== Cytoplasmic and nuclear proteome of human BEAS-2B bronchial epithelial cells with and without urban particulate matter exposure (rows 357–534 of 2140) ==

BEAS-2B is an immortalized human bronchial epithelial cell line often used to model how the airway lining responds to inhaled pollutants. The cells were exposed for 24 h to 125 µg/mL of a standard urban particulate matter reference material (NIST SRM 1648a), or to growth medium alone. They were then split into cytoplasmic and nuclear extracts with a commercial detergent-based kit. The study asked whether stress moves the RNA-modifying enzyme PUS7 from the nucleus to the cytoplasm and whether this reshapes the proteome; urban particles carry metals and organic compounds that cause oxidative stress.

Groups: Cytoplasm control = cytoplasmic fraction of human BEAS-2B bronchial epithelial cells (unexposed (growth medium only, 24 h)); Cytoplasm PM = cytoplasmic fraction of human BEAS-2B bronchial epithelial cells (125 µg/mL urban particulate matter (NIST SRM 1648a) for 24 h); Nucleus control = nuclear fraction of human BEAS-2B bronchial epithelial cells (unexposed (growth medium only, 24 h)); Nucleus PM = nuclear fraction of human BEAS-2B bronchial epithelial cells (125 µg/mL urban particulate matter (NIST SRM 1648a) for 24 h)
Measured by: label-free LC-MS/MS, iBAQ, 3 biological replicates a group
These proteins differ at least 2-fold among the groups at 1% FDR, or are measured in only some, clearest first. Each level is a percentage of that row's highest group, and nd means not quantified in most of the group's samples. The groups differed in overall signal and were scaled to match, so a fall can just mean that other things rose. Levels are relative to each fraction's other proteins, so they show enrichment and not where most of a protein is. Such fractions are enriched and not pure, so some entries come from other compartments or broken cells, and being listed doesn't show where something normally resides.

ANXA4 (Annexin A4) | Cytoplasm control = 84, Cytoplasm PM = 100, Nucleus control = 10, Nucleus PM = 10
USO1 (General vesicular transport factor p115) | Cytoplasm control = 81, Cytoplasm PM = 100, Nucleus control = 7, Nucleus PM = 10
RPS2 (Small ribosomal subunit protein uS5) | Cytoplasm control = 100, Cytoplasm PM = 75, Nucleus control = 14, Nucleus PM = 9
PARP14 (Protein mono-ADP-ribosyltransferase PARP14) | Cytoplasm control = nd, Cytoplasm PM = 2, Nucleus control = 100, Nucleus PM = 83
CTNNBL1 (Beta-catenin-like protein 1) | Cytoplasm control = 7, Cytoplasm PM = 7, Nucleus control = 100, Nucleus PM = 92
ACAT2 (Acetyl-CoA acetyltransferase, cytosolic) | Cytoplasm control = 73, Cytoplasm PM = 100, Nucleus control = 11, Nucleus PM = 15
CYGB (Cytoglobin) | Cytoplasm control = 100, Cytoplasm PM = 68, Nucleus control = 13, Nucleus PM = 10
SRSF7 (Serine/arginine-rich splicing factor 7) | Cytoplasm control = 15, Cytoplasm PM = 4, Nucleus control = 79, Nucleus PM = 100
ANAPC1 (Anaphase-promoting complex subunit 1) | Cytoplasm control = 3, Cytoplasm PM = 3, Nucleus control = 90, Nucleus PM = 100
VPS16 (Vacuolar protein sorting-associated protein 16 homolog) | Cytoplasm control = 1, Cytoplasm PM = 10, Nucleus control = 100, Nucleus PM = 21
PARVA (Alpha-parvin) | Cytoplasm control = 13, Cytoplasm PM = 12, Nucleus control = 100, Nucleus PM = 73
BTAF1 (TATA-binding protein-associated factor 172) | Cytoplasm control = 4, Cytoplasm PM = 4, Nucleus control = 56, Nucleus PM = 100
NXN (Nucleoredoxin) | Cytoplasm control = 100, Cytoplasm PM = 86, Nucleus control = 6, Nucleus PM = 8
NUP88 (Nuclear pore complex protein Nup88) | Cytoplasm control = 6, Cytoplasm PM = 9, Nucleus control = 100, Nucleus PM = 60
FDPS (Farnesyl pyrophosphate synthase) | Cytoplasm control = 91, Cytoplasm PM = 100, Nucleus control = 3, Nucleus PM = 6
DHX15 (ATP-dependent RNA helicase DHX15) | Cytoplasm control = 17, Cytoplasm PM = 11, Nucleus control = 78, Nucleus PM = 100
GALE (UDP-glucose 4-epimerase) | Cytoplasm control = 67, Cytoplasm PM = 100, Nucleus control = 8, Nucleus PM = 11
PKP2 (Plakophilin-2) | Cytoplasm control = 6, Cytoplasm PM = 4, Nucleus control = 100, Nucleus PM = 25
PAK1IP1 (p21-activated protein kinase-interacting protein 1) | Cytoplasm control = nd, Cytoplasm PM = 4, Nucleus control = 100, Nucleus PM = 89
PLIN3 (Perilipin-3) | Cytoplasm control = 89, Cytoplasm PM = 100, Nucleus control = 10, Nucleus PM = 11
PFAS (Phosphoribosylformylglycinamidine synthase) | Cytoplasm control = 90, Cytoplasm PM = 100, Nucleus control = 6, Nucleus PM = 7
CDK12 (Cyclin-dependent kinase 12) | Cytoplasm control = nd, Cytoplasm PM = 1, Nucleus control = 100, Nucleus PM = 76
PSME1 (Proteasome activator complex subunit 1) | Cytoplasm control = 88, Cytoplasm PM = 100, Nucleus control = 10, Nucleus PM = 18
AIMP1 (Aminoacyl tRNA synthase complex-interacting multifunctional protein 1) | Cytoplasm control = 97, Cytoplasm PM = 100, Nucleus control = 6, Nucleus PM = 8
RFC2 (Replication factor C subunit 2) | Cytoplasm control = 14, Cytoplasm PM = 11, Nucleus control = 86, Nucleus PM = 100
NUP62 (Nuclear pore glycoprotein p62) | Cytoplasm control = 5, Cytoplasm PM = 7, Nucleus control = 92, Nucleus PM = 100
RPL23 (Large ribosomal subunit protein uL14) | Cytoplasm control = 100, Cytoplasm PM = 95, Nucleus control = 11, Nucleus PM = 11
GNS (N-acetylglucosamine-6-sulfatase) | Cytoplasm control = 62, Cytoplasm PM = 100, Nucleus control = nd, Nucleus PM = 4
FBXL18 (F-box/LRR-repeat protein 18) | Cytoplasm control = 10, Cytoplasm PM = 4, Nucleus control = 100, Nucleus PM = 75
NUF2 (Kinetochore protein Nuf2) | Cytoplasm control = 4, Cytoplasm PM = nd, Nucleus control = 100, Nucleus PM = 67
ADNP (Activity-dependent neuroprotector homeobox protein) | Cytoplasm control = 6, Cytoplasm PM = 3, Nucleus control = 100, Nucleus PM = 90
DYNC1LI2 (Cytoplasmic dynein 1 light intermediate chain 2) | Cytoplasm control = 11, Cytoplasm PM = 10, Nucleus control = 83, Nucleus PM = 100
HPCAL1/HPCA (Hippocalcin-like protein 1) | Cytoplasm control = 82, Cytoplasm PM = 100, Nucleus control = 5, Nucleus PM = 21
RNPS1 (RNA-binding protein with serine-rich domain 1) | Cytoplasm control = 9, Cytoplasm PM = 7, Nucleus control = 56, Nucleus PM = 100
AKR1B1 (Aldo-keto reductase family 1 member B1) | Cytoplasm control = 75, Cytoplasm PM = 100, Nucleus control = 5, Nucleus PM = 3
GTF3C5 (General transcription factor 3C polypeptide 5) | Cytoplasm control = nd, Cytoplasm PM = 7, Nucleus control = 100, Nucleus PM = 97
MSH2 (DNA mismatch repair protein Msh2) | Cytoplasm control = 16, Cytoplasm PM = 14, Nucleus control = 100, Nucleus PM = 99
PNP (Purine nucleoside phosphorylase) | Cytoplasm control = 67, Cytoplasm PM = 100, Nucleus control = 5, Nucleus PM = 5
SAE1 (SUMO-activating enzyme subunit 1) | Cytoplasm control = 90, Cytoplasm PM = 100, Nucleus control = 10, Nucleus PM = 11
GBF1 (Golgi-specific brefeldin A-resistance guanine nucleotide exchange factor 1) | Cytoplasm control = 100, Cytoplasm PM = 79, Nucleus control = 3, Nucleus PM = 10
SH3BP4 (SH3 domain-binding protein 4) | Cytoplasm control = 14, Cytoplasm PM = 3, Nucleus control = 100, Nucleus PM = 42
CAD (Multifunctional protein CAD) | Cytoplasm control = 92, Cytoplasm PM = 100, Nucleus control = 9, Nucleus PM = 18
MTCH2 (Mitochondrial carrier homolog 2) | Cytoplasm control = 100, Cytoplasm PM = 50, Nucleus control = 13, Nucleus PM = 5
PPP1R18 (Phostensin) | Cytoplasm control = nd, Cytoplasm PM = 5, Nucleus control = 100, Nucleus PM = 58
PSMD6 (26S proteasome non-ATPase regulatory subunit 6) | Cytoplasm control = 100, Cytoplasm PM = 88, Nucleus control = 11, Nucleus PM = 11
PYGL (Glycogen phosphorylase, liver form) | Cytoplasm control = 94, Cytoplasm PM = 100, Nucleus control = 12, Nucleus PM = 13
PRAF2 (PRA1 family protein 2) | Cytoplasm control = 76, Cytoplasm PM = 100, Nucleus control = 11, Nucleus PM = 13
LDHA (L-lactate dehydrogenase A chain) | Cytoplasm control = 100, Cytoplasm PM = 99, Nucleus control = 12, Nucleus PM = 19
GLB1 (Beta-galactosidase) | Cytoplasm control = 85, Cytoplasm PM = 100, Nucleus control = 7, Nucleus PM = 7
MAPRE2 (Microtubule-associated protein RP/EB family member 2) | Cytoplasm control = 15, Cytoplasm PM = 9, Nucleus control = 100, Nucleus PM = 88
PSMD1 (26S proteasome non-ATPase regulatory subunit 1) | Cytoplasm control = 100, Cytoplasm PM = 97, Nucleus control = 17, Nucleus PM = 10
RAB18 (Ras-related protein Rab-18) | Cytoplasm control = 86, Cytoplasm PM = 100, Nucleus control = 10, Nucleus PM = 23
NUP107 (Nuclear pore complex protein Nup107) | Cytoplasm control = 7, Cytoplasm PM = 6, Nucleus control = 100, Nucleus PM = 54
UGGT1 (UDP-glucose:glycoprotein glucosyltransferase 1) | Cytoplasm control = 80, Cytoplasm PM = 100, Nucleus control = 9, Nucleus PM = 18
HNRNPU (Heterogeneous nuclear ribonucleoprotein U) | Cytoplasm control = 15, Cytoplasm PM = 14, Nucleus control = 83, Nucleus PM = 100
NGDN (Neuroguidin) | Cytoplasm control = nd, Cytoplasm PM = 4, Nucleus control = 100, Nucleus PM = 72
ALDOA (Fructose-bisphosphate aldolase A) | Cytoplasm control = 82, Cytoplasm PM = 100, Nucleus control = 11, Nucleus PM = 16
FN1 (Fibronectin) | Cytoplasm control = 7, Cytoplasm PM = 8, Nucleus control = 58, Nucleus PM = 100
RPS11 (Small ribosomal subunit protein uS17) | Cytoplasm control = 100, Cytoplasm PM = 96, Nucleus control = 15, Nucleus PM = 12
CD2BP2 (CD2 antigen cytoplasmic tail-binding protein 2) | Cytoplasm control = 9, Cytoplasm PM = 10, Nucleus control = 100, Nucleus PM = 76
TRAP1 (Heat shock protein 75 kDa, mitochondrial) | Cytoplasm control = 77, Cytoplasm PM = 100, Nucleus control = 11, Nucleus PM = 15
HNRNPF (Heterogeneous nuclear ribonucleoprotein F) | Cytoplasm control = 11, Cytoplasm PM = 12, Nucleus control = 93, Nucleus PM = 100
TXNDC17 (Thioredoxin domain-containing protein 17) | Cytoplasm control = 61, Cytoplasm PM = 100, Nucleus control = 9, Nucleus PM = 7
GFPT1 (Glutamine--fructose-6-phosphate aminotransferase [isomerizing] 1) | Cytoplasm control = 96, Cytoplasm PM = 100, Nucleus control = 6, Nucleus PM = 8
FAM3C (Protein FAM3C) | Cytoplasm control = 94, Cytoplasm PM = 100, Nucleus control = nd, Nucleus PM = 6
BIN1 (Myc box-dependent-interacting protein 1) | Cytoplasm control = 4, Cytoplasm PM = 6, Nucleus control = 87, Nucleus PM = 100
TALDO1 (Transaldolase) | Cytoplasm control = 83, Cytoplasm PM = 100, Nucleus control = 13, Nucleus PM = 12
ITGA3 (Integrin alpha-3) | Cytoplasm control = 94, Cytoplasm PM = 100, Nucleus control = 10, Nucleus PM = 14
PICALM (Phosphatidylinositol-binding clathrin assembly protein) | Cytoplasm control = 12, Cytoplasm PM = 13, Nucleus control = 59, Nucleus PM = 100
UBA1 (Ubiquitin-like modifier-activating enzyme 1) | Cytoplasm control = 96, Cytoplasm PM = 100, Nucleus control = 14, Nucleus PM = 20
APEH (Acylamino-acid-releasing enzyme) | Cytoplasm control = 100, Cytoplasm PM = 94, Nucleus control = 11, Nucleus PM = 15
FANCD2 (Fanconi anemia group D2 protein) | Cytoplasm control = 19, Cytoplasm PM = 4, Nucleus control = 100, Nucleus PM = 93
BSG (Basigin) | Cytoplasm control = 100, Cytoplasm PM = 63, Nucleus control = 12, Nucleus PM = 13
PSMD14 (26S proteasome non-ATPase regulatory subunit 14) | Cytoplasm control = 100, Cytoplasm PM = 96, Nucleus control = 12, Nucleus PM = 13
COASY (Bifunctional coenzyme A synthase) | Cytoplasm control = 100, Cytoplasm PM = 97, Nucleus control = nd, Nucleus PM = 7
SLC3A2 (Amino acid transporter heavy chain SLC3A2) | Cytoplasm control = 51, Cytoplasm PM = 100, Nucleus control = 11, Nucleus PM = 25
THRAP3 (Thyroid hormone receptor-associated protein 3) | Cytoplasm control = 9, Cytoplasm PM = 13, Nucleus control = 98, Nucleus PM = 100
PRCP (Lysosomal Pro-X carboxypeptidase) | Cytoplasm control = 74, Cytoplasm PM = 100, Nucleus control = 11, Nucleus PM = 8
H1-10 (Histone H1.10) | Cytoplasm control = 3, Cytoplasm PM = 7, Nucleus control = 100, Nucleus PM = 73
RECQL (ATP-dependent DNA helicase Q1) | Cytoplasm control = 16, Cytoplasm PM = 13, Nucleus control = 100, Nucleus PM = 96
ANAPC5 (Anaphase-promoting complex subunit 5) | Cytoplasm control = nd, Cytoplasm PM = 5, Nucleus control = 77, Nucleus PM = 100
SH3BP1/BARGIN (SH3 domain-binding protein 1) | Cytoplasm control = 8, Cytoplasm PM = 6, Nucleus control = 76, Nucleus PM = 100
DNAJC17 (DnaJ homolog subfamily C member 17) | Cytoplasm control = 5, Cytoplasm PM = 6, Nucleus control = 69, Nucleus PM = 100
AKAP12 (A-kinase anchor protein 12) | Cytoplasm control = 62, Cytoplasm PM = 100, Nucleus control = 6, Nucleus PM = 21
ARF5 (ADP-ribosylation factor 5) | Cytoplasm control = 100, Cytoplasm PM = 87, Nucleus control = 7, Nucleus PM = 10
SERPINB9 (Serpin B9) | Cytoplasm control = 87, Cytoplasm PM = 100, Nucleus control = nd, Nucleus PM = 7
AHNAK2 (Protein AHNAK2) | Cytoplasm control = 11, Cytoplasm PM = 11, Nucleus control = 96, Nucleus PM = 100
KIF2A (Kinesin-like protein KIF2A) | Cytoplasm control = 12, Cytoplasm PM = 14, Nucleus control = 100, Nucleus PM = 69
EXOSC3 (Exosome complex component RRP40) | Cytoplasm control = 8, Cytoplasm PM = 21, Nucleus control = 87, Nucleus PM = 100
CDK9 (Cyclin-dependent kinase 9) | Cytoplasm control = 8, Cytoplasm PM = 7, Nucleus control = 100, Nucleus PM = 57
MYH10 (Myosin-10) | Cytoplasm control = 14, Cytoplasm PM = 6, Nucleus control = 87, Nucleus PM = 100
HERC1 (Probable E3 ubiquitin-protein ligase HERC1) | Cytoplasm control = 2, Cytoplasm PM = 5, Nucleus control = nd, Nucleus PM = 100
UTP3 (Something about silencing protein 10) | Cytoplasm control = nd, Cytoplasm PM = 3, Nucleus control = 100, Nucleus PM = 69
EPHX1 (Epoxide hydrolase 1) | Cytoplasm control = 100, Cytoplasm PM = 92, Nucleus control = 9, Nucleus PM = 9
MSH3 (DNA mismatch repair protein Msh3) | Cytoplasm control = nd, Cytoplasm PM = 7, Nucleus control = 100, Nucleus PM = 58
POLR2A (DNA-directed RNA polymerase II subunit RPB1) | Cytoplasm control = 10, Cytoplasm PM = 8, Nucleus control = 83, Nucleus PM = 100
PSME2 (Proteasome activator complex subunit 2) | Cytoplasm control = 100, Cytoplasm PM = 96, Nucleus control = 15, Nucleus PM = 22
PRPF31 (U4/U6 small nuclear ribonucleoprotein Prp31) | Cytoplasm control = 14, Cytoplasm PM = 16, Nucleus control = 100, Nucleus PM = 83
LEMD2 (LEM domain-containing protein 2) | Cytoplasm control = 7, Cytoplasm PM = 7, Nucleus control = 100, Nucleus PM = 38
NUSAP1 (Nucleolar and spindle-associated protein 1) | Cytoplasm control = 8, Cytoplasm PM = 4, Nucleus control = 100, Nucleus PM = 42
HMGCS1 (Hydroxymethylglutaryl-CoA synthase, cytoplasmic) | Cytoplasm control = 95, Cytoplasm PM = 100, Nucleus control = 16, Nucleus PM = 15
WDR12 (Ribosome biogenesis protein WDR12) | Cytoplasm control = 4, Cytoplasm PM = 17, Nucleus control = 100, Nucleus PM = 85
GORASP2 (Golgi reassembly-stacking protein 2) | Cytoplasm control = 98, Cytoplasm PM = 100, Nucleus control = 13, Nucleus PM = 10
GNL2 (Nucleolar GTP-binding protein 2) | Cytoplasm control = 4, Cytoplasm PM = 5, Nucleus control = 100, Nucleus PM = 42
GSN (Gelsolin) | Cytoplasm control = 100, Cytoplasm PM = 89, Nucleus control = 16, Nucleus PM = 13
SRSF4 (Serine/arginine-rich splicing factor 4) | Cytoplasm control = 9, Cytoplasm PM = 9, Nucleus control = 59, Nucleus PM = 100
OSBP (Oxysterol-binding protein 1) | Cytoplasm control = 82, Cytoplasm PM = 100, Nucleus control = 11, Nucleus PM = 16
AARS1 (Alanine--tRNA ligase, cytoplasmic) | Cytoplasm control = 71, Cytoplasm PM = 100, Nucleus control = 14, Nucleus PM = 18
HSD17B4 (Peroxisomal multifunctional enzyme type 2) | Cytoplasm control = 17, Cytoplasm PM = 16, Nucleus control = 93, Nucleus PM = 100
PRDX3 (Thioredoxin-dependent peroxide reductase, mitochondrial) | Cytoplasm control = 98, Cytoplasm PM = 100, Nucleus control = 6, Nucleus PM = 12
USP7 (Ubiquitin carboxyl-terminal hydrolase 7) | Cytoplasm control = 9, Cytoplasm PM = 11, Nucleus control = 100, Nucleus PM = 85
TIAL1 (Nucleolysin TIAR) | Cytoplasm control = 5, Cytoplasm PM = 8, Nucleus control = 40, Nucleus PM = 100
SYNE2 (Nesprin-2) | Cytoplasm control = 3, Cytoplasm PM = nd, Nucleus control = 100, Nucleus PM = 25
TXNRD1 (Thioredoxin reductase 1, cytoplasmic) | Cytoplasm control = 47, Cytoplasm PM = 100, Nucleus control = 12, Nucleus PM = 27
POLR1C (DNA-directed RNA polymerases I and III subunit RPAC1) | Cytoplasm control = 13, Cytoplasm PM = 13, Nucleus control = 100, Nucleus PM = 91
RRM2 (Ribonucleoside-diphosphate reductase subunit M2) | Cytoplasm control = 100, Cytoplasm PM = 73, Nucleus control = 9, Nucleus PM = 15
PFN1 (Profilin-1) | Cytoplasm control = 83, Cytoplasm PM = 100, Nucleus control = 9, Nucleus PM = 7
TOE1 (Target of EGR1 protein 1) | Cytoplasm control = 6, Cytoplasm PM = 7, Nucleus control = 100, Nucleus PM = 64
SNX9 (Sorting nexin-9) | Cytoplasm control = 10, Cytoplasm PM = 5, Nucleus control = 51, Nucleus PM = 100
AP2S1 (AP-2 complex subunit sigma) | Cytoplasm control = 29, Cytoplasm PM = 7, Nucleus control = 69, Nucleus PM = 100
XRCC1 (DNA repair protein XRCC1) | Cytoplasm control = 4, Cytoplasm PM = nd, Nucleus control = 65, Nucleus PM = 100
ISY1 (Pre-mRNA-splicing factor ISY1 homolog) | Cytoplasm control = 7, Cytoplasm PM = 8, Nucleus control = 100, Nucleus PM = 75
RPS15 (Small ribosomal subunit protein uS19) | Cytoplasm control = 100, Cytoplasm PM = 80, Nucleus control = 9, Nucleus PM = 10
RPL35A (Large ribosomal subunit protein eL33) | Cytoplasm control = 87, Cytoplasm PM = 100, Nucleus control = 8, Nucleus PM = nd
EXOSC2 (Exosome complex component RRP4) | Cytoplasm control = 7, Cytoplasm PM = 15, Nucleus control = 100, Nucleus PM = 100
SMC2 (Structural maintenance of chromosomes protein 2) | Cytoplasm control = 15, Cytoplasm PM = 16, Nucleus control = 85, Nucleus PM = 100
PPA2 (Inorganic pyrophosphatase 2, mitochondrial) | Cytoplasm control = 64, Cytoplasm PM = 100, Nucleus control = nd, Nucleus PM = 7
PPIE (Peptidyl-prolyl cis-trans isomerase E) | Cytoplasm control = 9, Cytoplasm PM = 10, Nucleus control = 79, Nucleus PM = 100
MAT2B (Methionine adenosyltransferase 2 subunit beta) | Cytoplasm control = 73, Cytoplasm PM = 100, Nucleus control = nd, Nucleus PM = 6
DDX1 (ATP-dependent RNA helicase DDX1) | Cytoplasm control = 15, Cytoplasm PM = 20, Nucleus control = 100, Nucleus PM = 82
GOT1 (Aspartate aminotransferase, cytoplasmic) | Cytoplasm control = 84, Cytoplasm PM = 100, Nucleus control = 7, Nucleus PM = 10
RAB7A (Ras-related protein Rab-7a) | Cytoplasm control = 94, Cytoplasm PM = 100, Nucleus control = 14, Nucleus PM = 17
CHTF18 (Chromosome transmission fidelity protein 18 homolog) | Cytoplasm control = 15, Cytoplasm PM = 7, Nucleus control = 85, Nucleus PM = 100
THOC3 (THO complex subunit 3) | Cytoplasm control = 13, Cytoplasm PM = 9, Nucleus control = 94, Nucleus PM = 100
GLRX3 (Glutaredoxin-3) | Cytoplasm control = 95, Cytoplasm PM = 100, Nucleus control = 11, Nucleus PM = 14
NPEPPS (Puromycin-sensitive aminopeptidase) | Cytoplasm control = 100, Cytoplasm PM = 83, Nucleus control = 10, Nucleus PM = 10
CAVIN1 (Caveolae-associated protein 1) | Cytoplasm control = 21, Cytoplasm PM = 18, Nucleus control = 100, Nucleus PM = 87
LDHB (L-lactate dehydrogenase B chain) | Cytoplasm control = 94, Cytoplasm PM = 100, Nucleus control = 18, Nucleus PM = 22
DNAJC9 (DnaJ homolog subfamily C member 9) | Cytoplasm control = 16, Cytoplasm PM = 13, Nucleus control = 100, Nucleus PM = 81
ATG3 (Ubiquitin-like-conjugating enzyme ATG3) | Cytoplasm control = 91, Cytoplasm PM = 100, Nucleus control = 11, Nucleus PM = 13
GNL1 (Guanine nucleotide-binding protein-like 1) | Cytoplasm control = 84, Cytoplasm PM = 100, Nucleus control = 7, Nucleus PM = 9
DTD1 (D-aminoacyl-tRNA deacylase 1) | Cytoplasm control = 100, Cytoplasm PM = 75, Nucleus control = 6, Nucleus PM = nd
GLUD1 (Glutamate dehydrogenase 1, mitochondrial) | Cytoplasm control = 99, Cytoplasm PM = 100, Nucleus control = 8, Nucleus PM = 81
SRP14 (Signal recognition particle 14 kDa protein) | Cytoplasm control = 100, Cytoplasm PM = 88, Nucleus control = 15, Nucleus PM = 16
UBE3A (Ubiquitin-protein ligase E3A) | Cytoplasm control = 100, Cytoplasm PM = 94, Nucleus control = nd, Nucleus PM = 2
ERAP2 (Endoplasmic reticulum aminopeptidase 2) | Cytoplasm control = 100, Cytoplasm PM = 72, Nucleus control = 6, Nucleus PM = 6
MAOA (Amine oxidase [flavin-containing] A) | Cytoplasm control = 100, Cytoplasm PM = 54, Nucleus control = 25, Nucleus PM = 9
GSTP1 (Glutathione S-transferase P) | Cytoplasm control = 90, Cytoplasm PM = 100, Nucleus control = 15, Nucleus PM = 17
ECE1 (Endothelin-converting enzyme 1) | Cytoplasm control = 100, Cytoplasm PM = 52, Nucleus control = 7, Nucleus PM = 7
MSH6 (DNA mismatch repair protein Msh6) | Cytoplasm control = 19, Cytoplasm PM = 15, Nucleus control = 90, Nucleus PM = 100
UBA2 (SUMO-activating enzyme subunit 2) | Cytoplasm control = 77, Cytoplasm PM = 100, Nucleus control = 9, Nucleus PM = 9
GANAB (Neutral alpha-glucosidase AB) | Cytoplasm control = 94, Cytoplasm PM = 100, Nucleus control = 14, Nucleus PM = 15
PFKP (ATP-dependent 6-phosphofructokinase, platelet type) | Cytoplasm control = 80, Cytoplasm PM = 100, Nucleus control = 12, Nucleus PM = 24
UBTF (Nucleolar transcription factor 1) | Cytoplasm control = 8, Cytoplasm PM = 6, Nucleus control = 89, Nucleus PM = 100
PAWR (PRKC apoptosis WT1 regulator protein) | Cytoplasm control = 8, Cytoplasm PM = 7, Nucleus control = 85, Nucleus PM = 100
CUL1 (Cullin-1) | Cytoplasm control = 9, Cytoplasm PM = 12, Nucleus control = 87, Nucleus PM = 100
LTA4H (Leukotriene A-4 hydrolase) | Cytoplasm control = 92, Cytoplasm PM = 100, Nucleus control = 8, Nucleus PM = 12
PRDX1 (Peroxiredoxin-1) | Cytoplasm control = 82, Cytoplasm PM = 100, Nucleus control = 7, Nucleus PM = 74
SUPT5H (Transcription elongation factor SPT5) | Cytoplasm control = 11, Cytoplasm PM = 14, Nucleus control = 95, Nucleus PM = 100
GLMN (Glomulin) | Cytoplasm control = 91, Cytoplasm PM = 100, Nucleus control = 10, Nucleus PM = 7
DHX16 (Pre-mRNA-splicing factor ATP-dependent RNA helicase DHX16) | Cytoplasm control = 5, Cytoplasm PM = 9, Nucleus control = 100, Nucleus PM = 80
PSMB5 (Proteasome subunit beta type-5) | Cytoplasm control = 99, Cytoplasm PM = 100, Nucleus control = 11, Nucleus PM = 12
SNRPF (Small nuclear ribonucleoprotein F) | Cytoplasm control = 5, Cytoplasm PM = 9, Nucleus control = 100, Nucleus PM = 95
AARSD1 (Alanyl-tRNA editing protein Aarsd1) | Cytoplasm control = 66, Cytoplasm PM = 100, Nucleus control = nd, Nucleus PM = 6
NOP9 (Nucleolar protein 9) | Cytoplasm control = 11, Cytoplasm PM = 6, Nucleus control = 100, Nucleus PM = 65
CKMT1A (Creatine kinase U-type, mitochondrial) | Cytoplasm control = 15, Cytoplasm PM = 14, Nucleus control = 71, Nucleus PM = 100
NUP54 (Nucleoporin p54) | Cytoplasm control = 8, Cytoplasm PM = 9, Nucleus control = 100, Nucleus PM = 91
ALDOC (Fructose-bisphosphate aldolase C) | Cytoplasm control = 76, Cytoplasm PM = 100, Nucleus control = 11, Nucleus PM = 20
GART (Trifunctional purine biosynthetic protein adenosine-3) | Cytoplasm control = 93, Cytoplasm PM = 100, Nucleus control = 14, Nucleus PM = 16
NME2 (Nucleoside diphosphate kinase B) | Cytoplasm control = 20, Cytoplasm PM = 100, Nucleus control = 3, Nucleus PM = nd
SMS (Spermine synthase) | Cytoplasm control = 88, Cytoplasm PM = 100, Nucleus control = nd, Nucleus PM = 8
CD2AP (CD2-associated protein) | Cytoplasm control = 33, Cytoplasm PM = 6, Nucleus control = 100, Nucleus PM = 82
CYB5R3 (NADH-cytochrome b5 reductase 3) | Cytoplasm control = 89, Cytoplasm PM = 100, Nucleus control = 15, Nucleus PM = 12
OGT (UDP-N-acetylglucosamine--peptide N-acetylglucosaminyltransferase 110 kDa subunit) | Cytoplasm control = 6, Cytoplasm PM = 8, Nucleus control = 75, Nucleus PM = 100
EHD2 (EH domain-containing protein 2) | Cytoplasm control = 19, Cytoplasm PM = 13, Nucleus control = 100, Nucleus PM = 51
SPAG9 (C-Jun-amino-terminal kinase-interacting protein 4) | Cytoplasm control = 99, Cytoplasm PM = 100, Nucleus control = nd, Nucleus PM = 8
MACF1 (Microtubule-actin cross-linking factor 1, isoforms 1/2/3/4/5) | Cytoplasm control = 6, Cytoplasm PM = 11, Nucleus control = 83, Nucleus PM = 100
PSMD13 (26S proteasome non-ATPase regulatory subunit 13) | Cytoplasm control = 93, Cytoplasm PM = 100, Nucleus control = 16, Nucleus PM = 16